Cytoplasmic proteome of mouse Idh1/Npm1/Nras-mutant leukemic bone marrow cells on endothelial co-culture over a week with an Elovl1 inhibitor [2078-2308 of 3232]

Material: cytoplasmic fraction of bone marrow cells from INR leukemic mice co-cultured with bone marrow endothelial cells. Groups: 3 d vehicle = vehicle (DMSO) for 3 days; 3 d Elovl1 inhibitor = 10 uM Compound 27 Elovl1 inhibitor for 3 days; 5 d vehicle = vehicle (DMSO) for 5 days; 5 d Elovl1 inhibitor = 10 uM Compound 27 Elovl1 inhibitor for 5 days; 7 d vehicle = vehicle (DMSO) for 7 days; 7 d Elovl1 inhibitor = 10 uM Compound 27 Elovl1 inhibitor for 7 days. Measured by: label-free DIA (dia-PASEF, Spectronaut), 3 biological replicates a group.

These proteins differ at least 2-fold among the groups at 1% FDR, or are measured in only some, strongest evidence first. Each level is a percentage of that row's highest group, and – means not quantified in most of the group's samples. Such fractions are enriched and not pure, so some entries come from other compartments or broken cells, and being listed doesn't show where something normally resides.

| Gene | Protein name | 3 d vehicle | 3 d Elovl1 inhibitor | 5 d vehicle | 5 d Elovl1 inhibitor | 7 d vehicle | 7 d Elovl1 inhibitor |
| --- | --- | --- | --- | --- | --- | --- | --- |
| Nostrin | Nostrin | 35 | 57 | 63 | 96 | 78 | 100 |
| Polr3g | DNA-directed RNA polymerase III subunit RPC7 | 100 | 88 | 77 | 63 | 58 | 33 |
| Nucks1 | Nuclear ubiquitous casein and cyclin-dependent kinase substrate 1 | 100 | 69 | 75 | 41 | 59 | 37 |
| Srsf3 | Serine/arginine-rich splicing factor 3 | 100 | 91 | 73 | 60 | 66 | 41 |
| Zfp36l1 | mRNA decay activator protein ZFP36L1 | 34 | 44 | 58 | 82 | 96 | 100 |
| Timm21 | Mitochondrial import inner membrane translocase subunit Tim21 | 22 | 58 | – | – | – | 100 |
| S100a13 | Protein S100-A13 | 49 | 45 | 58 | 76 | 83 | 100 |
| Stat5a | Signal transducer and activator of transcription 5A | 100 | 77 | 88 | 65 | 87 | 47 |
| Zfyve26 | Zinc finger FYVE domain-containing protein 26 | 51 | 49 | 69 | 84 | 100 | 87 |
| Bphl | Serine hydrolase BPHL | 50 | 58 | 100 | 69 | 62 | 43 |
| Mthfd2 | Bifunctional methylenetetrahydrofolate dehydrogenase/cyclohydrolase, mitochondrial | 39 | 79 | 92 | 100 | 45 | 42 |
| Rbm12b2 | RNA-binding protein 12B-B | 100 | 89 | 71 | 50 | 59 | 43 |
| Khdrbs1 | KH domain-containing, RNA-binding, signal transduction-associated protein 1 | 65 | 62 | 95 | 38 | 100 | 68 |
| Snrnp35 | U11/U12 small nuclear ribonucleoprotein 35 kDa protein | 100 | 87 | 84 | 50 | 57 | 27 |
| Lrrk2 | Leucine-rich repeat serine/threonine-protein kinase 2 | 52 | 48 | 69 | 88 | 100 | 97 |
| Eepd1 | Endonuclease/exonuclease/phosphatase family domain-containing protein 1 | 36 | 35 | 31 | 60 | 46 | 100 |
| Thbd | Thrombomodulin | 35 | 58 | 41 | 100 | 39 | 93 |
| Oat | Ornithine aminotransferase, mitochondrial | 42 | 65 | 100 | 86 | 57 | 42 |
| Zwint | Outer kinetochore KNL1 complex subunit ZWINT | 100 | 76 | 66 | 63 | 44 | 53 |
| Mns1 | Meiosis-specific nuclear structural protein 1 | 77 | 100 | 65 | 86 | 76 | 29 |
| Xpo4 | Exportin-4 | 100 | 98 | 68 | 64 | 67 | 49 |
| Slc25a11 | Mitochondrial 2-oxoglutarate/malate carrier protein | 25 | 58 | 24 | 39 | 21 | 100 |
| Tmem256 | Transmembrane protein 256 | 23 | 26 | – | 22 | 33 | 100 |
| Bst2 | Bone marrow stromal antigen 2 | 56 | 100 | 36 | 92 | 44 | 78 |
| Glul | Glutamine synthetase | 100 | 78 | 95 | 52 | 78 | 48 |
| Ids | Iduronate 2-sulfatase | 42 | 57 | 62 | 100 | 60 | 87 |
| Mdh2 | Malate dehydrogenase, mitochondrial | 46 | 62 | 100 | 92 | 90 | 63 |
| Arid4a | AT-rich interactive domain-containing protein 4A | 100 | 79 | 76 | 46 | 54 | 36 |
| Tor1aip2 | Torsin-1A-interacting protein 2 | 61 | 100 | 40 | 74 | 33 | 83 |
| Pea15 | Astrocytic phosphoprotein PEA-15 | 35 | 49 | 47 | 88 | 76 | 100 |
| Pcdha4/Pcdhga4 | Protocadherin alpha-4 | 60 | 67 | 30 | 85 | 62 | 100 |
| Mrps16 | Small ribosomal subunit protein bS16m | 83 | 100 | 76 | 57 | 28 | 52 |
| Sec14l1 | SEC14-like protein 1 | 54 | 61 | 50 | 93 | 53 | 100 |
| Ddx5 | Probable ATP-dependent RNA helicase DDX5 | 100 | 82 | 52 | 42 | 53 | 37 |
| Fmo2 | Dimethylaniline monooxygenase [N-oxide-forming] 2 | 35 | 72 | 64 | 100 | 51 | 64 |
| Itgb5 | Integrin beta-5 | 44 | 44 | 78 | 69 | 100 | 98 |
| Aida | Axin interactor, dorsalization-associated protein | 53 | 51 | 46 | 74 | 61 | 100 |
| Rufy3 | Protein RUFY3 | 50 | 47 | 53 | 85 | 66 | 100 |
| Wbp11 | WW domain-binding protein 11 | 100 | 73 | 82 | 54 | 59 | 45 |
| Tcp11l2 | T-complex protein 11-like protein 2 | 54 | 49 | 100 | 61 | 98 | 57 |
| Tent4b | Terminal nucleotidyltransferase 4B | 100 | 99 | 72 | 60 | 73 | 44 |
| Lrpprc | Leucine-rich PPR motif-containing protein, mitochondrial | 74 | 100 | 92 | 49 | 25 | 63 |
| Apbb1 | Amyloid beta precursor protein binding family B member 1 | 38 | 35 | 100 | 36 | 77 | 25 |
| Abcb1b | ATP-dependent translocase ABCB1 | 69 | 86 | 50 | 100 | 41 | 93 |
| Brpf1 | Peregrin | 100 | 99 | 61 | 64 | 52 | 40 |
| Mettl3 | N(6)-adenosine-methyltransferase catalytic subunit METTL3 | 100 | 69 | 69 | 54 | 58 | 44 |
| Nsa2 | Ribosome biogenesis protein NSA2 homolog | 82 | 100 | 53 | 42 | 41 | 40 |
| Creb1 | Cyclic AMP-responsive element-binding protein 1 | 100 | 78 | 40 | 37 | 33 | 42 |
| Npc1 | NPC intracellular cholesterol transporter 1 | 39 | 74 | 39 | 82 | 69 | 100 |
| Rhbdf2 | Inactive rhomboid protein 2 | 44 | 53 | 78 | 72 | 100 | 88 |
| Ubr5 | E3 ubiquitin-protein ligase UBR5 | 100 | 96 | 95 | 58 | 78 | 50 |
| Cdc26 | Anaphase-promoting complex subunit CDC26 | 96 | 81 | 100 | 64 | 70 | 46 |
| Ubqln4 | Ubiquilin-4 | 100 | 75 | 88 | 56 | 64 | 45 |
| Syn3 | Synapsin-3 | 43 | 34 | 100 | 28 | 81 | – |
| Acsf2 | Medium-chain acyl-CoA ligase ACSF2, mitochondrial | 54 | 100 | 48 | 48 | 26 | 48 |
| Cd1d1 | Antigen-presenting glycoprotein CD1d1 | 43 | 37 | 60 | 58 | 67 | 100 |
| Fbxo25 | F-box only protein 25 | 54 | 43 | 70 | 73 | 83 | 100 |
| Rps6kc1 | Ribosomal protein S6 kinase delta-1 | 45 | 38 | 53 | 63 | 60 | 100 |
| Plekhm1 | Pleckstrin homology domain-containing family M member 1 | 49 | 52 | 61 | 93 | 85 | 100 |
| Atp5mc2 | ATP synthase F(0) complex subunit C2, mitochondrial | 24 | 37 | 59 | 72 | 91 | 100 |
| Tceanc2 | Transcription elongation factor A N-terminal and central domain-containing protein 2 | 100 | 77 | 84 | 53 | 73 | 44 |
| Hars2 | Histidine--tRNA ligase, mitochondrial | 68 | 82 | 100 | 73 | 32 | 66 |
| rp9 | Retinitis pigmentosa 9 protein homolog | 100 | 100 | 60 | 55 | 49 | 35 |
| Iqcb1 | IQ calmodulin-binding motif-containing protein 1 | 100 | 88 | 87 | 67 | 63 | 48 |
| Tbc1d10b | TBC1 domain family member 10B | 56 | 50 | 69 | 83 | 86 | 100 |
| Gls | Glutaminase kidney isoform, mitochondrial | 71 | 100 | 67 | 66 | 25 | 79 |
| Eif4h | Eukaryotic translation initiation factor 4H | 100 | 89 | 72 | 81 | 48 | 44 |
| Ercc3 | General transcription and DNA repair factor IIH helicase/translocase subunit XPB | 100 | 100 | 71 | 62 | 53 | 47 |
| Aldh1l1 | Cytosolic 10-formyltetrahydrofolate dehydrogenase | 46 | 49 | 79 | 69 | 100 | 87 |
| Mettl23 | Histone-arginine methyltransferase METTL23 | 100 | 92 | 81 | 66 | 53 | 44 |
| Hus1 | Checkpoint protein HUS1 | 100 | 81 | 86 | 56 | 63 | 44 |
| Afg3l2 | Mitochondrial inner membrane m-AAA protease component AFG3L2 | 25 | 55 | 28 | 42 | 37 | 100 |
| Il4r | Interleukin-4 receptor subunit alpha | 36 | 55 | 52 | 75 | 73 | 100 |
| Ogg1 | N-glycosylase/DNA lyase | 100 | 86 | 74 | 46 | 54 | 41 |
| Carhsp1 | Calcium-regulated heat stable protein 1 | 50 | 45 | 65 | 85 | 81 | 100 |
| Tap1 | Antigen peptide transporter 1 | 27 | 63 | 36 | 43 | 48 | 100 |
| Tsfm | Elongation factor Ts, mitochondrial | 57 | 100 | 42 | 45 | 28 | 55 |
| Dtx2 | Probable E3 ubiquitin-protein ligase DTX2 | 46 | 54 | 40 | 72 | 55 | 100 |
| Lactb | Serine beta-lactamase-like protein LACTB, mitochondrial | 47 | 74 | 34 | 41 | 29 | 100 |
| Trappc9 | Trafficking protein particle complex subunit 9 | 52 | 49 | 69 | 61 | 100 | 72 |
| Tf | Serotransferrin | 30 | 54 | 52 | 100 | 52 | 41 |
| Fcho2 | F-BAR domain only protein 2 | 53 | 50 | 69 | 77 | 100 | 99 |
| Fbxl6 | F-box/LRR-repeat protein 6 | 100 | 98 | 56 | 88 | 45 | 36 |
| Mthfs | 5-formyltetrahydrofolate cyclo-ligase | 54 | 40 | 74 | 66 | 64 | 100 |
| Tle6 | Transducin-like enhancer protein 6 | 100 | 61 | 78 | 51 | 63 | 46 |
| Grk6 | G protein-coupled receptor kinase 6 | 100 | 91 | 71 | 75 | 60 | 48 |
| Fchsd1 | F-BAR and double SH3 domains protein 1 | 65 | 46 | 85 | 84 | 92 | 100 |
| Cdc42ep2 | Cdc42 effector protein 2 | 29 | 34 | 45 | 100 | 39 | 71 |
| Dtwd1 | tRNA-uridine aminocarboxypropyltransferase 1 | 100 | 72 | 62 | 47 | 43 | 32 |
| Trim33 | E3 ubiquitin-protein ligase TRIM33 | 84 | 66 | 100 | 48 | 90 | 50 |
| Sucla2 | Succinate--CoA ligase [ADP-forming] subunit beta, mitochondrial | 75 | 100 | 80 | 51 | 27 | 64 |
| N4bp2l1 | NEDD4-binding protein 2-like 1 | 43 | 32 | 65 | 52 | 87 | 100 |
| Wdr5 | WD repeat-containing protein 5 | 100 | 72 | 73 | 47 | 50 | 40 |
| Larp4 | La-related protein 4 | 76 | 100 | 51 | 79 | 50 | 55 |
| Smchd1 | Structural maintenance of chromosomes flexible hinge domain-containing protein 1 | 100 | 100 | 77 | 55 | 61 | 44 |
| Atp1b3 | Sodium/potassium-transporting ATPase subunit beta-3 | 42 | 61 | 51 | 75 | 73 | 100 |
| Cmc1 | COX assembly mitochondrial protein homolog | 100 | 96 | 59 | 64 | 37 | 47 |
| Rab5b | Ras-related protein Rab-5B | 52 | 46 | 70 | 75 | 95 | 100 |
| Map3k2 | Mitogen-activated protein kinase kinase kinase 2 | 56 | 48 | 61 | 77 | 77 | 100 |
| Cox16 | Cytochrome c oxidase assembly protein COX16 homolog, mitochondrial | 46 | 100 | 23 | 57 | 42 | 76 |
| Champ1 | Chromosome alignment-maintaining phosphoprotein 1 | 100 | 78 | 70 | 43 | 50 | 36 |
| Kdm1b | Lysine-specific histone demethylase 1B | 97 | 100 | 84 | 54 | 62 | 44 |
| Q80WR5 | UPF0688 protein C1orf174 homolog | 100 | 81 | 50 | 33 | 47 | 30 |
| Cox6a1 | Cytochrome c oxidase subunit 6A1, mitochondrial | 16 | 100 | 18 | 61 | 34 | 42 |
| Plgrkt | Plasminogen receptor (KT) | 17 | 58 | 28 | 30 | 21 | 100 |
| Dhx15 | ATP-dependent RNA helicase DHX15 | 100 | 87 | 82 | 59 | 63 | 48 |
| Ptk7 | Inactive tyrosine-protein kinase 7 | 100 | 98 | 65 | 68 | 30 | – |
| Plin3 | Perilipin-3 | 55 | 50 | 82 | 85 | 100 | 86 |
| Got2 | Aspartate aminotransferase, mitochondrial | 46 | 67 | 98 | 100 | 90 | 59 |
| Lpcat2 | Lysophosphatidylcholine acyltransferase 2 | 29 | 38 | 30 | 45 | 54 | 100 |
| Atg4c | Cysteine protease ATG4C | 55 | 45 | 73 | 71 | 99 | 100 |
| Tnip2 | TNFAIP3-interacting protein 2 | 54 | 48 | 68 | 81 | 100 | 98 |
| Ints9 | Integrator complex subunit 9 | 100 | 95 | 94 | 59 | 74 | 48 |
| Plscr1 | Phospholipid scramblase 1 | 41 | 60 | 54 | 100 | 71 | 85 |
| Cav2 | Caveolin-2 | 42 | 100 | 33 | 71 | 34 | 58 |
| Gemin2 | Gem-associated protein 2 | 91 | 75 | 100 | 59 | 66 | 46 |
| Gna13 | Guanine nucleotide-binding protein subunit alpha-13 | 43 | 56 | 61 | 81 | 80 | 100 |
| Gatad2b | Transcriptional repressor p66-beta | 88 | 100 | 56 | 51 | 33 | 47 |
| Akap8 | A-kinase anchor protein 8 | 100 | 89 | 76 | 61 | 53 | 46 |
| Nsmce1 | Non-structural maintenance of chromosomes element 1 homolog | 100 | 83 | 79 | 56 | 54 | 41 |
| Ints4 | Integrator complex subunit 4 | 98 | 89 | 100 | 52 | 73 | 43 |
| Lemd2 | LEM domain-containing protein 2 | 32 | 42 | 39 | 52 | 78 | 100 |
| Ddx55 | ATP-dependent RNA helicase DDX55 | 100 | 88 | 97 | 53 | 64 | 45 |
| Alg3 | Dol-P-Man:Man(5)GlcNAc(2)-PP-Dol alpha-1,3-mannosyltransferase | 52 | 100 | 33 | 23 | – | 22 |
| Mink1 | Misshapen-like kinase 1 | 48 | 51 | 56 | 75 | 72 | 100 |
| Sdf2 | Stromal cell-derived factor 2 | 37 | 62 | 45 | 81 | 54 | 100 |
| S100a10 | Protein S100-A10 | 46 | 56 | 69 | 74 | 100 | 74 |
| Sorbs2 | Sorbin and SH3 domain-containing protein 2 | 55 | 80 | 59 | 100 | 44 | 83 |
| Med31 | Mediator of RNA polymerase II transcription subunit 31 | 100 | 99 | 88 | 59 | 66 | 39 |
| Fam32a | Protein FAM32A | 100 | 81 | 92 | 67 | 66 | 31 |
| Mapkbp1 | Mitogen-activated protein kinase-binding protein 1 | 53 | 42 | 62 | 81 | 84 | 100 |
| Galc | Galactocerebrosidase | 42 | 65 | 57 | 100 | 69 | 98 |
| Hcfc1 | Host cell factor 1 | 100 | 78 | 87 | 57 | 60 | 45 |
| Rps19bp1 | Active regulator of SIRT1 | 100 | 74 | 84 | 52 | 52 | 40 |
| Gpbp1 | Vasculin | 100 | 89 | 91 | 66 | 68 | 45 |
| Utp18 | U3 small nucleolar RNA-associated protein 18 homolog | 100 | 99 | 73 | 49 | 56 | 46 |
| Rbm3 | RNA-binding protein 3 | 100 | 74 | 68 | 75 | 36 | 34 |
| Gsta3 | Glutathione S-transferase A3 | 27 | 52 | 36 | 85 | 39 | 100 |
| Spty2d1 | Protein SPT2 homolog | 100 | 85 | 96 | 48 | 56 | 42 |
| Tmem70 | Transmembrane protein 70, mitochondrial | 36 | 31 | 40 | 58 | 100 | 90 |
| Senp3 | Sentrin-specific protease 3 | 100 | 97 | 81 | 52 | 59 | 47 |
| Gstcd | Glutathione S-transferase C-terminal domain-containing protein | 100 | 78 | 81 | 60 | 63 | 48 |
| Cenpu | Centromere protein U | 100 | 91 | 68 | 28 | 29 | – |
| Suclg1 | Succinate--CoA ligase [ADP/GDP-forming] subunit alpha, mitochondrial | 63 | 100 | 73 | 54 | 33 | 65 |
| Dennd1a | DENN domain-containing protein 1A | 46 | 53 | 51 | 76 | 68 | 100 |
| P4hb | Protein disulfide-isomerase | 46 | 61 | 78 | 93 | 73 | 100 |
| Med13 | Mediator of RNA polymerase II transcription subunit 13 | 98 | 68 | 100 | 58 | 70 | 38 |
| Ergic2 | Endoplasmic reticulum-Golgi intermediate compartment protein 2 | 49 | 55 | 35 | 70 | 51 | 100 |
| Lpin1 | Phosphatidate phosphatase LPIN1 | 86 | 96 | 100 | 88 | 72 | 47 |
| Ess2 | Splicing factor ESS-2 homolog | 95 | 82 | 100 | 47 | 56 | 46 |
| Mtatp8 | ATP synthase F(0) complex subunit 8 | 35 | 34 | 43 | 41 | 40 | 100 |
| Mvb12a | Multivesicular body subunit 12A | 100 | 83 | 95 | 74 | 79 | 48 |
| Cav1 | Caveolin-1 | 58 | 100 | 44 | 83 | 47 | 78 |
| Mecp2 | Methyl-CpG-binding protein 2 | 87 | 100 | 38 | 52 | 40 | 62 |
| Hgs | Hepatocyte growth factor-regulated tyrosine kinase substrate | 95 | 78 | 100 | 57 | 100 | 48 |
| Cst7 | Cystatin-F | 48 | 75 | 85 | 100 | 85 | 58 |
| Epha2 | Ephrin type-A receptor 2 | 95 | 100 | 57 | 29 | – | 27 |
| Lca5 | Lebercilin | 31 | 43 | 42 | 62 | 100 | 84 |
| Kdm2b | Lysine-specific demethylase 2B | 100 | 91 | 69 | 53 | 53 | 43 |
| Cavin1 | Caveolae-associated protein 1 | 55 | 93 | 53 | 100 | 46 | 64 |
| Pigt | GPI-anchor transamidase component PIGT | 27 | 70 | 29 | 54 | 40 | 100 |
| Gcnt1 | Beta-1,3-galactosyl-O-glycosyl-glycoprotein beta-1,6-N-acetylglucosaminyltransferase | 30 | 44 | 71 | 61 | 100 | 82 |
| Gbp4 | Guanylate-binding protein 4 | 30 | 40 | 40 | 88 | 55 | 100 |
| Matr3 | Matrin-3 | 82 | 100 | 55 | 46 | 48 | 48 |
| Nelfb | Negative elongation factor B | 100 | 81 | 83 | 57 | 72 | 49 |
| Stfa2 | Stefin-2 | – | – | – | – | 100 | 32 |
| Atp5mg | ATP synthase F(0) complex subunit g, mitochondrial | 20 | 58 | 32 | 41 | 22 | 100 |
| Znf131 | Zinc finger protein 131 | 100 | 93 | 34 | 66 | – | 34 |
| Nxf1 | Nuclear RNA export factor 1 | 71 | 78 | 69 | 49 | 100 | 72 |
| Ndufa8 | NADH dehydrogenase [ubiquinone] 1 alpha subcomplex subunit 8 | 45 | 100 | 30 | 60 | 29 | 87 |
| Slc25a3 | Solute carrier family 25 member 3 | 32 | 88 | 28 | 53 | 22 | 100 |
| Pcmtd2 | Protein-L-isoaspartate O-methyltransferase domain-containing protein 2 | 84 | 54 | 100 | 53 | 56 | 49 |
| Tex264 | Testis-expressed protein 264 homolog | 50 | 87 | 33 | 87 | 46 | 100 |
| Nlrp10 | NACHT, LRR and PYD domains-containing protein 10 | 48 | 63 | 45 | 100 | 67 | 90 |
| Arl5b | ADP-ribosylation factor-like protein 5B | 70 | 100 | 60 | 75 | 43 | 36 |
| Pwp2 | Periodic tryptophan protein 2 homolog | 96 | 100 | 64 | 49 | 49 | 46 |
| Cwc27 | Spliceosome-associated protein CWC27 homolog | 100 | 73 | 91 | 49 | 68 | 44 |
| Kbtbd11 | Kelch repeat and BTB domain-containing protein 11 | 37 | 46 | 64 | 46 | 100 | 49 |
| Trip6 | Thyroid receptor-interacting protein 6 | 34 | 65 | 39 | 99 | 71 | 100 |
| Hltf | Helicase-like transcription factor | 100 | 90 | 77 | 71 | 55 | 43 |
| Slc31a1 | High affinity copper uptake protein 1 | 78 | 100 | 60 | 76 | 43 | 45 |
| Zbed4 | Zinc finger BED domain-containing protein 4 | 100 | 83 | 26 | 26 | 42 | – |
| Leng1 | Leukocyte receptor cluster member 1 homolog | 100 | 89 | 65 | 48 | 61 | 38 |
| Wdr43 | WD repeat-containing protein 43 | 91 | 100 | 58 | 59 | 45 | 54 |
| Glrx5 | Glutaredoxin-related protein 5, mitochondrial | 67 | 100 | 54 | 48 | 29 | 52 |
| Znf608 | Zinc finger protein 608 | 100 | 74 | 85 | 51 | 65 | 38 |
| Cbfa2t2 | Protein CBFA2T2 | 100 | 77 | 70 | 46 | 56 | 40 |
| Med17 | Mediator of RNA polymerase II transcription subunit 17 | 100 | 97 | 93 | 59 | 66 | 47 |
| Irf2bp2 | Interferon regulatory factor 2-binding protein 2 | 100 | 77 | 80 | 50 | 68 | 46 |
| Cd84 | SLAM family member 5 | 41 | 38 | 61 | 73 | 67 | 100 |
| Mrpl38 | Large ribosomal subunit protein mL38 | 74 | 100 | 62 | 63 | 25 | 66 |
| Hmgb1 | High mobility group protein B1 | 100 | 65 | 78 | 48 | 65 | 48 |
| Ska1 | SKA complex subunit 1 | 100 | 87 | 73 | 55 | 23 | 19 |
| Ccdc174 | Coiled-coil domain-containing protein 174 | 100 | 85 | 79 | 60 | 60 | 40 |
| Nrp2 | Neuropilin-2 | 40 | 62 | 41 | 69 | 31 | 100 |
| Hsd17b10 | 3-hydroxyacyl-CoA dehydrogenase type-2 | 62 | 100 | 44 | 52 | 28 | 92 |
| Vdac3 | Non-selective voltage-gated ion channel VDAC3 | 22 | 79 | 24 | 43 | 28 | 100 |
| Sipa1l2 | Signal-induced proliferation-associated 1-like protein 2 | 43 | 45 | 53 | 63 | 77 | 100 |
| Nfu1 | NFU1 iron-sulfur cluster scaffold homolog, mitochondrial | 58 | 87 | 100 | 89 | 38 | 52 |
| Exoc6b | Exocyst complex component 6B | 41 | 46 | 49 | 66 | 75 | 100 |
| Nt5dc1 | 5'-nucleotidase domain-containing protein 1 | 100 | 75 | 100 | 64 | 77 | 47 |
| Mbtd1 | MBT domain-containing protein 1 | 100 | 81 | 57 | 51 | 33 | 63 |
| Samm50 | Sorting and assembly machinery component 50 homolog | 32 | 74 | 25 | 53 | 34 | 100 |
| Bahd1 | Bromo adjacent homology domain-containing 1 protein | 100 | 91 | 70 | 56 | 41 | 41 |
| Gngt2 | Guanine nucleotide-binding protein G(I)/G(S)/G(O) subunit gamma-T2 | 47 | 42 | 77 | 87 | 100 | 77 |
| Aff4 | AF4/FMR2 family member 4 | 100 | 86 | 83 | 71 | 63 | 44 |
| Tgfbrap1 | Transforming growth factor-beta receptor-associated protein 1 | 60 | 50 | 73 | 72 | 100 | 84 |
| Ncl | Nucleolin | 100 | 86 | 84 | 57 | 70 | 48 |
| S1pr1 | Sphingosine 1-phosphate receptor 1 | 44 | 100 | 41 | 90 | 41 | 68 |
| Thap11 | THAP domain-containing protein 11 | 100 | 62 | 76 | 43 | 44 | 43 |
| Arhgap1 | Rho GTPase-activating protein 1 | 62 | 50 | 74 | 82 | 100 | 95 |
| Sox17 | Transcription factor SOX-17 | 89 | 100 | 44 | 85 | – | 63 |
| Ddx54 | ATP-dependent RNA helicase DDX54 | 91 | 100 | 60 | 48 | 46 | 41 |
| Dync2i2 | Cytoplasmic dynein 2 intermediate chain 2 | 100 | 93 | 83 | 59 | 64 | 48 |
| Ovca2 | Esterase OVCA2 | 49 | 52 | 50 | 76 | 65 | 100 |
| Plekhb2 | Pleckstrin homology domain-containing family B member 2 | 39 | 64 | 60 | 100 | 81 | 97 |
| Micos13 | MICOS complex subunit MIC13 | 21 | 63 | 24 | 40 | 25 | 100 |
| Eif1ad | Probable RNA-binding protein EIF1AD | 100 | 97 | 58 | 74 | 57 | 46 |
| Ssh3 | Protein phosphatase Slingshot homolog 3 | 61 | 49 | 71 | 75 | 100 | 100 |
| Nrde2 | Nuclear exosome regulator NRDE2 | 100 | 68 | 70 | 41 | 52 | 43 |
| Mtco2 | Cytochrome c oxidase subunit 2 | 32 | 65 | 23 | 38 | 19 | 100 |
| Rimoc1 | RAB7A-interacting MON1-CCZ1 complex subunit 1 | 62 | 47 | 77 | 77 | 100 | 78 |
| Plod1 | Procollagen-lysine,2-oxoglutarate 5-dioxygenase 1 | 40 | 66 | 48 | 88 | 51 | 100 |
| Dnajb11 | DnaJ homolog subfamily B member 11 | 34 | 68 | 51 | 78 | 58 | 100 |
| Ercc2 | General transcription and DNA repair factor IIH helicase subunit XPD | 97 | 100 | 62 | 60 | 53 | 47 |
| Nmes1 | Normal mucosa of esophagus-specific gene 1 protein | 50 | 100 | 34 | 42 | 27 | 64 |
| Hgsnat | Heparan-alpha-glucosaminide N-acetyltransferase | 39 | 100 | 30 | 75 | 38 | 79 |
| Tmem176a | Transmembrane protein 176A | 57 | 100 | 21 | 81 | 42 | 27 |
| Ttf1 | Transcription termination factor 1 | 100 | 80 | 93 | 61 | 59 | 28 |
| Isy1 | Pre-mRNA-splicing factor ISY1 homolog | 100 | 98 | 82 | 63 | 66 | 46 |
| Smtn | Smoothelin | 100 | 84 | 54 | 49 | 58 | 33 |